**Protein distribution across three sucrose density fractions of Plasmodium falciparum gametocyte lysate**

Mature sexual-stage parasites (gametocytes) of the P. falciparum NF54/iGP2 line were magnetically purified from red blood cell culture. Saponin was used to remove host cell material, and the parasites were broken by nitrogen cavitation. The lysate was spun through a discontinuous sucrose gradient, and material was collected from the 25–35%, 35–45% and 45–60% interfaces. Each fraction was solubilised with the mild detergent digitonin and separated by native gel electrophoresis, with protein levels from all gel slices combined per fraction.

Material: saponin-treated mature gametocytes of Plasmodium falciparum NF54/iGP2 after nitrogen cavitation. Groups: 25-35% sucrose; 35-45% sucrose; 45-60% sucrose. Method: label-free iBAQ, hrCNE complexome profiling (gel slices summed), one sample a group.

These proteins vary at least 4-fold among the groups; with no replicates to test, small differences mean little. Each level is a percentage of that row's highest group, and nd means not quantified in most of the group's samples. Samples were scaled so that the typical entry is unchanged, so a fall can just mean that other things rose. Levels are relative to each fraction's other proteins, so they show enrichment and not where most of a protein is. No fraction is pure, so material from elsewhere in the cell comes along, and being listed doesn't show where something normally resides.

| Gene name | Accession | Protein | 25-35% sucrose | 35-45% sucrose | 45-60% sucrose |
| --- | --- | --- | --- | --- | --- |
| PF45/48 | Q8I6T1 | Gametocyte surface protein P45/48 | 100 | 18 | 17 |
| AQP | Q8II36 | Aquaglyceroporin | 100 | 33 | 23 |
| PF3D7_1222300 | Q8I0V4 | Endoplasmin, putative | 23 | 83 | 100 |
| PF3D7_1011000 | Q8IJT5 | Inner membrane complex sub-compartment protein 1 | 100 | 21 | 12 |
| PF3D7_1426500 | Q8ILJ9 | ABC transporter G family member 2 | 100 | 14 | 13 |
| HT1 | Q7KWJ5 | Hexose transporter 1 | 100 | 18 | 17 |
| GAP45 | Q8I5I8 | Glideosome-associated protein 45 | 100 | 14 | 8 |
| PF3D7_0109100 | Q8I252 | LCCL domain-containing protein | 25 | 65 | 100 |
| PF3D7_1407000 | Q8IM24 | LCCL/lectin adhesive-like protein 1 | 25 | 70 | 100 |
| PF3D7_0306400 | O97245 | Glycerol-3-phosphate dehydrogenase | 20 | 100 | 83 |
| PF3D7_1011500 | Q8IJT0 | Uncharacterized protein | 100 | 12 | 15 |
| PF3D7_1451600 | Q8IKW0 | LCCL domain-containing protein | 17 | 63 | 100 |
| PF3D7_1455800 | Q8IKS0 | LCCL domain-containing protein | 19 | 66 | 100 |
| PF3D7_1464700 | Q8IKJ0 | V-type proton ATPase subunit | 100 | 25 | 21 |
| PF3D7_0423500 | Q8IFN1 | Glideosome associated protein with multiple membrane spans 2 | 100 | 18 | 14 |
| PF3D7_1012300 | Q8IJS2 | Cytochrome b-c1 complex subunit 7, putative | 13 | 100 | 49 |
| PF3D7_0933600 | Q8I2I2 | Mitochondrial-processing peptidase subunit beta, putative | 17 | 100 | 65 |
| M18AAP | Q8I2J3 | Aspartyl aminopeptidase | 100 | 13 | 9 |
| PF3D7_1439400 | Q8IL75 | Cytochrome b-c1 complex subunit Rieske, putative | 22 | 100 | 80 |
| PF3D7_0523100 | Q8I3N3 | Mitochondrial-processing peptidase subunit alpha, putative | 17 | 100 | 68 |
| ATP4 | A0A143ZZK9 | P-type sodium-transporting ATPase4 | 100 | 18 | 17 |
| PF3D7_0806800 | Q8IAQ8 | V-type proton ATPase subunit a, putative | 100 | 28 | 24 |
| PF3D7_1414300 | Q8ILV2 | 60S ribosomal protein L10, putative | 100 | 2 | 2 |
| PF3D7_1406800 | Q8IM26 | Glideosome associated protein with multiple membrane spans 3 | 100 | 19 | 10 |
| GAP50 | Q8I2X3 | Glideosome-associated protein 50 | 100 | 33 | 22 |
| PF3D7_0626800 | C6KTA4 | Pyruvate kinase | 100 | 18 | 18 |
| PF3D7_1358400 | A0A5K1K9A9 | Uncharacterized protein | 100 | 18 | 6 |
| PF3D7_1471200 | Q8IKC7 | Inorganic anion exchanger, inorganic anion antiporter | 100 | 17 | 14 |
| PF3D7_0722700 | Q8IBM6 | Uncharacterized protein | 7 | 100 | 66 |
| PF3D7_1326000 | A0A5K1K9E9 | Uncharacterized protein | 23 | 100 | 81 |
| PF3D7_0819600 | Q8IB31 | Ubiquitin-like domain-containing protein | 100 | 24 | 29 |
| PF3D7_0406100 | Q6ZMA8 | Vacuolar proton pump subunit B | 100 | 23 | 33 |
| PF3D7_1471100 | Q8IKC8 | Exported protein 2 | 100 | 23 | 22 |
| vapA | Q76NM6 | V-type proton ATPase catalytic subunit A | 100 | 23 | 39 |
| PF3D7_1105000 | Q8IIV2 | Histone H4 | 100 | 13 | 11 |
| coxI | Q7HP03 | Cytochrome b | 14 | 100 | 47 |
| PF3D7_0622600 | C0H4H6 | Cytochrome b-c1 complex subunit 9, putative | 11 | 100 | 62 |
| PF3D7_1323200 | Q8IE84 | V-type proton ATPase subunit G, putative | 100 | 21 | 25 |
| PF3D7_1202200 | Q8I623 | Mitochondrial phosphate carrier protein | 24 | 100 | 65 |
| PF3D7_1121600 | Q8IIF0 | Exported protein 1 | 100 | 22 | 34 |
| PF3D7_1404200 | Q8IM52 | Uncharacterized protein | 100 | 14 | 6 |
| PF3D7_0513000 | Q8I3X7 | Uncharacterized protein | 20 | 68 | 100 |
| PF3D7_0103200 | Q8I2A8 | Nucleoside transporter 4 | 100 | 24 | 14 |
| PF3D7_1323700 | Q8IE80 | Glideosome associated protein with multiple membrane spans 1 | 100 | 22 | 13 |
| PF3D7_0934500 | Q8I2H3 | V-type proton ATPase subunit E, putative | 100 | 23 | 30 |
| PF3D7_1215000 | Q8I5Q6 | Thioredoxin peroxidase 2 | 19 | 100 | 96 |
| PF3D7_1439600 | Q8IL73 | Cytochrome c oxidase subunit ApiCOX26, putative | 14 | 100 | 68 |
| PF3D7_1462700 | Q8I6U9 | Cytochrome c1, putative | 17 | 100 | 69 |
| PF3D7_1407200 | Q8IM22 | t-SNARE coiled-coil homology domain-containing protein | 100 | 13 | 11 |
| PF3D7_0522600 | Q8I3N7 | Inner membrane complex protein | 100 | 27 | 14 |
| PF3D7_0706000 | C0H4L1 | Importin-7, putative | 100 | 6 | 17 |
| PF3D7_1365700 | Q8ID52 | SNARE associated Golgi protein, putative | 100 | 35 | 22 |
| PF3D7_1218800 | Q8I5L9 | Secreted ookinete protein, putative | 24 | 85 | 100 |
| PF3D7_1344800 | A0A5K1K910 | Aspartate carbamoyltransferase | 100 | 28 | 21 |
| PF3D7_0817800 | Q8IB13 | Uncharacterized protein | 19 | 100 | 50 |
| PLSCR | Q8IJH8 | Phospholipid scramblase | 100 | 30 | 24 |
| PF3D7_0306000 | Q9NLB3 | Uncharacterized protein | 17 | 100 | 59 |
| PF3D7_1460600 | Q8IKM6 | Inner membrane complex sub-compartment protein 3 | 100 | 20 | 12 |
| PF3D7_0109000 | Q8I253 | Photosensitized INA-labeled protein PHIL1 | 100 | 7 | 4 |
| PF3D7_1345300 | C0H5H3 | Uncharacterized protein | 16 | 100 | 76 |
| PF3D7_1140400 | Q8IHW1 | Uncharacterized protein | 100 | 57 | 12 |
| PF3D7_0809250 | A0A5K1K8Z8 | Uncharacterized protein | 3 | 93 | 100 |
| PF3D7_0210700 | O96189 | Syntaxin, Qa-SNARE family | 100 | 15 | 3 |
| PF3D7_0801400 | A0A5K1K9E5 | Uncharacterized protein | 100 | 22 | 9 |
| PF3D7_1341900 | Q8IDS0 | V-type proton ATPase subunit D, putative | 100 | 20 | 24 |
| PF3D7_0309100 | Q9NLA8 | Uncharacterized protein | 25 | 100 | 77 |
| PF3D7_1366500 | Q8ID43 | Nucleoside diphosphate kinase | 100 | 24 | 23 |
| PF3D7_1340700 | C0H5G2 | Ras-related protein Rab-11B | 100 | 22 | 11 |
| PF3D7_1462600 | Q8IKK8 | Uncharacterized protein | 100 | 19 | 24 |
| PF3D7_0306500 | O97246 | Cytochrome c oxidase subunit ApiCOX35, putative | 13 | 100 | 62 |
| PF3D7_1125500 | Q8IIA8 | Small nuclear ribonucleoprotein Sm D1 | 70 | 100 | 25 |
| PF3D7_1339400 | A0A5K1K8V5 | Cytochrome c oxidase subunit ApiCOX14, putative | 14 | 100 | 65 |
| PF3D7_0927800 | Q8I2N1 | Cytochrome c oxidase subunit 5B, putative | 13 | 100 | 66 |
| PF3D7_0515700 | Q8I3V1 | Glideosome-associated protein 40, putative | 100 | 40 | 19 |
| PF3D7_1431100 | Q8ILF4 | PhIL1 interacting protein PIP2 | 100 | 21 | 12 |
| CDPK1 | P62344 | Calcium-dependent protein kinase 1 | 100 | 22 | 17 |
| PF3D7_0312500 | O77343 | Major facilitator superfamily-related transporter, putative | 100 | 43 | 18 |
| PF3D7_0608600 | C6KST4 | Uncharacterized protein | 100 | 13 | 8 |
| PF3D7_1125600 | C6S3G9 | Uncharacterized protein | 12 | 100 | 73 |
| PF3D7_1430900 | Q8I6V2 | Cytochrome c oxidase subunit 2, putative | 11 | 100 | 78 |
| PF3D7_0920500 | Q8I2U8 | ADP-ribosylation factor, putative | 100 | 23 | 26 |
| PF3D7_0204900 | O96145 | 2-methoxy-6-polyprenyl-1,4-benzoquinol methylase, mitochondrial | 9 | 100 | 68 |
| PF3D7_1465000 | Q8IKI8 | Cytochrome c oxidase subunit ApiCOX25, putative | 13 | 100 | 73 |
| PF3D7_1118900 | Q8IIH8 | Uncharacterized protein | 20 | 68 | 100 |
| PF3D7_1127600 | Q8II87 | CRAL/TRIO domain-containing protein, putative | 6 | 50 | 100 |
| PF3D7_0829600 | C0H4Z2 | Early transcribed membrane protein 8 | 100 | 14 | 10 |
| PF3D7_1315500 | Q8IEF9 | Uncharacterized protein | 100 | 15 | 18 |
| PF3D7_1340800 | Q8IDS8 | Mitochondrial pyruvate carrier | 15 | 100 | 90 |
| PF3D7_1016100 | Q8IJN5 | Uncharacterized protein | 100 | 32 | 10 |
| PF3D7_0708700 | Q8IC02 | Cg8 protein | 16 | 100 | 91 |
| PF3D7_1246400 | Q8I4W8 | Myosin A tail domain interacting protein | 100 | 26 | 13 |
| PF3D7_0423700 | Q8IFM9 | Early transcribed membrane protein 4 | 100 | 14 | 22 |
| PF3D7_1319800 | Q8IEB8 | Uncharacterized protein | 100 | 13 | 57 |
| PF3D7_1003100 | C6S3C0 | Uncharacterized protein | 16 | 100 | 98 |
| PF3D7_1448600 | Q8IKY7 | SNARE protein, putative | 100 | 11 | 11 |
| PF3D7_0532400 | Q8I3F0 | Lysine-rich membrane-associated PHISTb protein | 7 | 100 | <1 |
| PF3D7_0913200 | Q8I320 | Elongation factor 1-beta | 22 | 55 | 100 |
| PF3D7_0523300 | Q8I3N1 | Cytochrome c oxidase subunit ApiCOX18, putative | 14 | 100 | 41 |
| PF3D7_1022900 | Q8IJH6 | CDGSH iron-sulfur domain-containing protein, putative | 16 | 99 | 100 |
| PF3D7_1032500 | Q8IJ82 | Derlin | 22 | 100 | 55 |
| PF3D7_1304500 | Q8IES0 | Small heat shock protein, putative | 25 | 100 | 66 |
| PF3D7_1402200 | Q8IM67 | Cytochrome c oxidase subunit ApiCOX19, putative | 13 | 100 | 51 |
| PF3D7_1219600 | Q8I5L4 | Phospholipid-transporting ATPase | 100 | 19 | 20 |
| PF3D7_1431600 | Q8ILE9 | Succinate--CoA ligase | 24 | 100 | 68 |
| PF3D7_1430800 | Q8ILF6 | PhIL1 interacting protein PIP3 | 82 | 10 | 100 |
| PF3D7_1230800 | Q8I5B2 | Pre-mRNA-splicing regulator, putative | 100 | 2 | 1 |
| PF3D7_1362000 | A0A5K1K922 | Cytochrome c oxidase subunit ApiCOX24, putative | 5 | 100 | 72 |
| Pfn | Q8I2J4 | Profilin | 6 | 15 | 100 |
| PF3D7_0606800 | C6KSR6 | VFT protein | 100 | 35 | 13 |
| PF3D7_1237400 | Q8I549 | Hydrolase, putative | 100 | 20 | 14 |
| PF3D7_1308300 | Q8IEN2 | 40S ribosomal protein S27 | 100 | 2 | 9 |
| PF3D7_0730400 | Q8IBF5 | IMP1-like protein, putative | 100 | 13 | 5 |
| PF3D7_1470400 | Q8IKD4 | Mitochondrial pyruvate carrier | 23 | 100 | 65 |
| PF3D7_1111500 | C6S3F0 | Acylphosphatase | 100 | 23 | 14 |
| PF3D7_0106100 | Q8I280 | V-type proton ATPase subunit C | 100 | 19 | 35 |
| PF3D7_0417200 | Q8I1R6 | Bifunctional dihydrofolate reductase-thymidylate synthase | 100 | 21 | 17 |
| PF3D7_1306600 | Q8IEP9 | V-type proton ATPase subunit H | 100 | 18 | 23 |
| PF3D7_0212300 | O96203 | Eukaryotic peptide chain release factor subunit 1 | 100 | 5 | 9 |
| PF3D7_1251000 | A0A144A1J3 | HSP20-like chaperone, putative | 12 | 62 | 100 |
| PF3D7_0810500 | Q8IAU0 | Protein phosphatase PPM7, putative | 100 | 31 | 13 |
| PF3D7_1209700 | Q8I5V2 | Transmembrane protein | 77 | 100 | 13 |
| PF3D7_0826700 | Q8IBA0 | Receptor for activated c kinase | 23 | 42 | 100 |
| PF3D7_0929200 | C0H570 | RNA-binding protein, putative | 4 | 6 | 100 |
| PF3D7_0928000.1 | Q8I2M9 | Cytochrome c oxidase subunit 6B, putative | 25 | 100 | 78 |
| PF3D7_0723200 | Q8IBM1 | DUF8019 domain-containing protein | 23 | 90 | 100 |
| PF3D7_1108500 | Q8IIR8 | Succinate--CoA ligase | 12 | 100 | 83 |
| PF3D7_0303400 | O97224 | Palmitoyltransferase | 100 | 15 | 8 |
| PF3D7_1029400 | Q8IJB1 | LEM3/CDC50 family protein, putative | 100 | 17 | 16 |
| PF3D7_1369500 | A0A5K1K8X7 | Uncharacterized protein | 20 | 28 | 100 |
| PF3D7_0608310 | A0A143ZW95 | Sorting assembly machinery 50 kDa subunit, putative | 25 | 100 | 74 |
| PF3D7_0108800 | Q8I254 | Mitochondrial carrier protein, putative | 21 | 100 | 76 |
| PF3D7_0829200 | Q8IBC3 | Prohibitin | 7 | 100 | 58 |
| PF3D7_0418200 | Q8I1Q5 | Eukaryotic translation initiation factor 3 subunit M | 4 | 50 | 100 |
| PF3D7_0109950 | A0A143ZXB9 | Uncharacterized protein | 14 | 100 | 26 |
| PF3D7_1466800 | Q8IKG9 | NOC3p domain-containing protein | 12 | 23 | 100 |
| PF3D7_1122700 | Q8IID6 | Uncharacterized protein | 100 | 48 | 24 |
| PF3D7_0613700 | C6KSX9 | Syntaxin-binding protein, putative | 100 | 10 | 6 |
| LSM3 | C0H4W2 | U6 snRNA-associated Sm-like protein LSm3 | 9 | 43 | 100 |
| PF3D7_0608400 | C6KST2 | Uncharacterized protein | 21 | 91 | 100 |
| PF3D7_1203900 | Q8I607 | Ubiquitin-conjugating enzyme E2 | 100 | 15 | 6 |
| PF3D7_1106000 | Q8IIU3 | RuvB-like helicase | 19 | 34 | 100 |
| CDPK4 | Q8IBS5 | Calcium-dependent protein kinase 4 | 100 | 13 | 48 |
| PFF0160c | Q08210 | Dihydroorotate dehydrogenase (quinone), mitochondrial | 21 | 100 | 62 |
| PFS12P | C6KSX1 | Surface protein P12p | 100 | 27 | 23 |
| PF3D7_1322800 | A0A5K1K836 | Uncharacterized protein | 19 | 100 | 20 |
| PF3D7_1118500 | Q8III3 | Nucleolar protein 56, putative | 100 | 23 | 24 |
| PF3D7_1466300 | Q8IKH3 | 26S proteasome regulatory subunit RPN2, putative | 100 | 50 | 23 |
| PF3D7_0318100 | O77376 | Stomatin-like protein, putative | 17 | 100 | 37 |
| PF3D7_1414000 | Q8ILV5 | 26S proteasome regulatory subunit RPN13, putative | 7 | 8 | 100 |
| PF3D7_1371900 | C0H5M6 | Uncharacterized protein | 100 | 2 | 2 |
| coI | Q7HP04 | Cytochrome c oxidase subunit 1 | 19 | 58 | 100 |
| TCTP | Q8I3Z5 | Translationally-controlled tumor protein homolog | 2 | 6 | 100 |
| PF3D7_1401800 | Q8IM71 | Choline kinase | 8 | 47 | 100 |
| PF3D7_1014700 | Q8IJP8 | Prohibitin | 56 | 100 | 21 |
| PF3D7_1121000 | Q8IIF7 | Palmitoyltransferase | 100 | 27 | 14 |
| PF3D7_0314100.1 | A0A143ZX23 | Vesicle transport v-SNARE protein, putative | 100 | 11 | 3 |
| PF3D7_0623500 | C6KT71 | Superoxide dismutase | 24 | 73 | 100 |
| PMRT1 | Q8II12 | Plasma membrane resident transporter 1 | 100 | 17 | 10 |
| PF3D7_0311800 | O77349 | ATP synthase F0 subunit d-like protein, putative | 100 | 27 | 8 |
| PF3D7_0813200 | Q8IAW7 | CS domain protein, putative | 100 | 39 | 14 |
| PF3D7_0414900 | C0H4A5 | Armadillo-domain containing rhoptry protein | 100 | 29 | 14 |
| PF3D7_1246800 | Q8I4W4 | Signal recognition particle receptor subunit beta | 14 | 100 | 79 |
| PF3D7_1015200.3 | A0A143ZZ50 | Cysteine--tRNA ligase | 50 | 18 | 100 |
| PF3D7_1414800 | Q8ILU8 | Small nuclear ribonucleoprotein-associated protein B, putative | 19 | 43 | 100 |
| PF3D7_0904700 | Q8I3A2 | Bacterial histone-like protein | 100 | 35 | 13 |
| PF3D7_1017500 | Q8IJM4 | Myosin essential light chain ELC | 100 | 11 | 5 |
| PF3D7_1361700 | A0A5K1K9B3 | Cytochrome c oxidase subunit 2, putative | 20 | 80 | 100 |
| LSM8 | C0H4Y9 | U6 snRNA-associated Sm-like protein LSm8 | 24 | 71 | 100 |
| PF3D7_1123900 | Q8IIC4 | Ribonucloprotein | 24 | 38 | 100 |
| PF3D7_1216300 | Q8I5P4 | Signal recognition particle subunit SRP19 | 15 | 51 | 100 |
| TRXR | P61076 | Thioredoxin reductase | 2 | 64 | 100 |
| PF3D7_1202100.1 | Q8I624 | SRAP domain-containing protein, putative | 100 | 36 | 17 |
| MyoA | Q8IDR3 | Myosin-A | 100 | 15 | 22 |
| PF3D7_1128400 | Q8II79 | Bifunctional farnesyl/geranylgeranyl diphosphate synthase | 15 | 100 | 47 |
| PF3D7_0523400 | Q8I3N0 | DnaJ protein, putative | 100 | 16 | 11 |
| PF3D7_0207300 | A0A143ZWJ1 | Serine repeat antigen 8 | 17 | 100 | 67 |
| TRX3 | Q4VWQ3 | Thioredoxin 3 | 20 | 100 | 84 |
| PF3D7_0319900 | O97279 | Uncharacterized protein | 26 | 5 | 100 |
| PF3D7_0417500.1 | C0H4B1 | Memo-like protein | 6 | 79 | 100 |
| PF3D7_1143400 | Q8IHT2 | Eukaryotic translation initiation factor 4C | 29 | 11 | 100 |
| PF3D7_0317800 | O77379 | 26S proteasome non-ATPase regulatory subunit 9, putative | 100 | 33 | 7 |
| PF3D7_1450100 | Q8IKX4 | Signal recognition particle 54 kDa protein | 23 | 61 | 100 |
| PF3D7_0722400 | Q8IBM9 | Obg-like ATPase 1 | 100 | 11 | 9 |
| UCHL3 | Q8IKM8 | Ubiquitin carboxyl-terminal hydrolase UCHL3 | 100 | nd | 9 |
| PF3D7_0320500 | O97284 | Nicotinamidase, putative | 100 | 5 | 5 |
| PF3D7_0831400 | C0H4Z7 | Plasmodium RESA N-terminal domain-containing protein | 100 | <1 | <1 |
| PF3D7_0610500 | C6KSV1 | Aminoacyl-tRNA hydrolase | 100 | 2 | 12 |
| PF3D7_1437900 | Q8IL88 | HSP40, subfamily A | 23 | 50 | 100 |
| PF3D7_1320000 | A0A5K1K8Q9 | Golgi protein 1 | 100 | 24 | 16 |
| PF3D7_1132900 | Q8II35 | Glycine cleavage system H protein | 100 | 17 | 86 |
| PF3D7_0931800 | Q8I0U7 | Proteasome subunit beta type-6, putative | 100 | 24 | 34 |
| PF3D7_0312400 | O77344 | Glycogen synthase kinase 3 | 15 | 100 | 21 |
| PF3D7_1437500 | Q8IL91 | YrhK domain-containing protein | 100 | 60 | 20 |
| PF3D7_0715600 | Q8IBU4 | GTP-binding translation elongation factor tu family protein, putative | 12 | 11 | 100 |
| PF3D7_0709700 | Q8IBZ2 | Prodrug activation and resistance esterase | 100 | 10 | 9 |
| PF3D7_0304500 | O97232 | 1-cys-glutaredoxin-like protein-1 | 19 | 100 | 54 |
| PF3D7_1367500 | Q8ID33 | NADH-cytochrome b5 reductase, putative | 100 | 17 | 13 |
| PF3D7_0422700 | Q8IFN9 | Eukaryotic initiation factor 4A-III, putative | 100 | 33 | 10 |
| PF3D7_0909800 | C0H529 | Small nuclear ribonucleoprotein Sm D3 | 25 | 67 | 100 |
| NifU | Q8I2T9 | NifU-like scaffold protein | 100 | 17 | 9 |
| PF3D7_1310700 | Q8IEK9 | RNA-binding protein, putative | 100 | 15 | 26 |
| PF3D7_0507700 | Q8I426 | Nuclear protein localization protein 4, putative | 2 | 5 | 100 |
| PF3D7_0203400 | Q8I668 | Microtubule-associated protein Jupiter | 100 | 1 | <1 |
| RAB5b | Q76NM7 | Ras-related protein Rab-5B | 100 | 22 | 13 |
| PF3D7_0601900 | C6KSL9 | Uncharacterized protein | 25 | 79 | 100 |
| PF3D7_1422500 | Q8ILM8 | ERAD-associated E3 ubiquitin-protein ligase HRD1 | 100 | 21 | 12 |
| PF3D7_1033400 | Q8IJ74 | Haloacid dehalogenase-like hydrolase | 100 | 31 | 25 |
| PF3D7_1113100 | Q8IIN1 | Protein tyrosine phosphatase | 100 | 8 | 2 |
| PF3D7_0108700 | Q8I255 | Secreted ookinete protein, putative | 23 | 85 | 100 |
| PF3D7_0505200 | Q8I450 | Actin-like protein, putative | 18 | 37 | 100 |
| PF3D7_1203400 | Q8I611 | Major facilitator superfamily domain-containing protein, putative | 100 | 10 | 14 |
| PF3D7_1030900 | Q8IJ96 | Ookinete surface protein P28 | 100 | 10 | 15 |
| PF3D7_1447400 | C6S3I8 | Uncharacterized protein | 1 | 100 | 67 |
| PF3D7_1461400 | Q8IKL8 | MORN repeat protein, putative | 100 | 25 | 32 |
| PF3D7_0915000 | Q8I302 | Type II NADH:ubiquinone oxidoreductase | 13 | 100 | 44 |
| PF3D7_1452500 | Q8IKV1 | Syntaxin-6, putative | 100 | 23 | 9 |
| PF3D7_1327800 | Q8IE40 | Ribose-phosphate pyrophosphokinase, putative | 15 | 100 | 43 |
| PF3D7_1405700 | Q8IM37 | RING zinc finger protein, putative | 100 | 12 | 17 |
| PF3D7_1346600 | A0A5K1K8Y5 | DUF6827 domain-containing protein | 13 | 100 | 26 |
| PF3D7_0319000 | O77368 | P-type ATPase, putative | 100 | 19 | 13 |
| PF3D7_1425900 | Q8ILK4 | DUF383 domain-containing protein | 100 | 51 | 7 |
| PF3D7_0715000 | Q8IBV0 | 4-nitrophenylphosphatase | 100 | 47 | 12 |
| PF3D7_1459400 | Q8IKN7 | Uncharacterized protein | 100 | 31 | 20 |
| PF3D7_1235200 | Q8I570 | H(+)-exporting diphosphatase | 100 | 20 | 6 |
| HOP | Q8ILC1 | Hsp70-Hsp90 organising protein | 100 | 22 | 46 |
| PF3D7_0621800 | C6KT55 | Nascent polypeptide-associated complex subunit alpha, putative | 24 | 62 | 100 |
| PF3D7_0609800 | C6KSU5 | Palmitoyltransferase | 100 | 13 | 26 |
| PF3D7_1405600 | Q8IM38 | Ribonucleoside-diphosphate reductase small chain, putative | 100 | 30 | 16 |
| PF3D7_0207000 | Q7KWJ2 | Merozoite surface protein 4 | 100 | 16 | 32 |
| PF3D7_1460000 | Q8IKN1 | Biotin--protein ligase 2 | 3 | 100 | 3 |
| PF3D7_0629100 | C6KTC6 | Nicotinate phosphoribosyltransferase | 100 | 14 | 17 |
| PF3D7_0719500 | A0A143ZVJ8 | LEM3/CDC50 family protein, putative | 100 | 8 | 4 |
| PF3D7_1311300 | Q8I6T7 | ATP synthase subunit gamma | 40 | 100 | 16 |
| PF3D7_1337300 | A0A5K1K8K9 | Exoribonuclease, putative | 100 | 10 | 16 |
| PF3D7_1477300 | Q8IK62 | PRESAN domain-containing protein | 9 | 35 | 100 |
| PF3D7_1017100 | Q8IJM8 | Rhoptry neck protein 12 | 100 | 2 | 24 |
| PF3D7_1417900 | C6S3H7 | ATP synthase-associated protein, putative | nd | 100 | 19 |
| PF3D7_0422100 | Q8IFP5 | Transmembrane emp24 domain-containing protein, putative | 22 | 100 | 48 |
| PF3D7_1218500 | Q8I5M3 | Dynamin-like protein, putative | 100 | 4 | 8 |
| PF3D7_0406400 | C0H490 | Cytosolic glyoxalase II | 100 | 24 | 21 |
| PF3D7_1115900 | Q8IIK6 | Palmitoyltransferase | 100 | 21 | 23 |
| PF3D7_0824800 | Q8IB82 | Uncharacterized protein | 7 | 2 | 100 |
| PF3D7_0631000 | C6KTE5 | Tetratricopeptide repeat protein, putative | 100 | 14 | 13 |

The lightest fraction is rich in parasite surface and pellicle proteins: the transmission-blocking antigen Pfs45/48, the hexose transporter, aquaglyceroporin, ATP4, and the glideosome and inner membrane complex components GAP45, GAP50 and the GAPMs. Mitochondrial proteins such as the Rieske and subunit 7 components of the cytochrome bc1 complex and both mitochondrial processing peptidase subunits peak in the middle fraction. The ER chaperone endoplasmin and several LCCL-domain adhesive proteins peak in the densest fraction; these gradient fractions are crude and overlap, and only digitonin-soluble proteins were measured.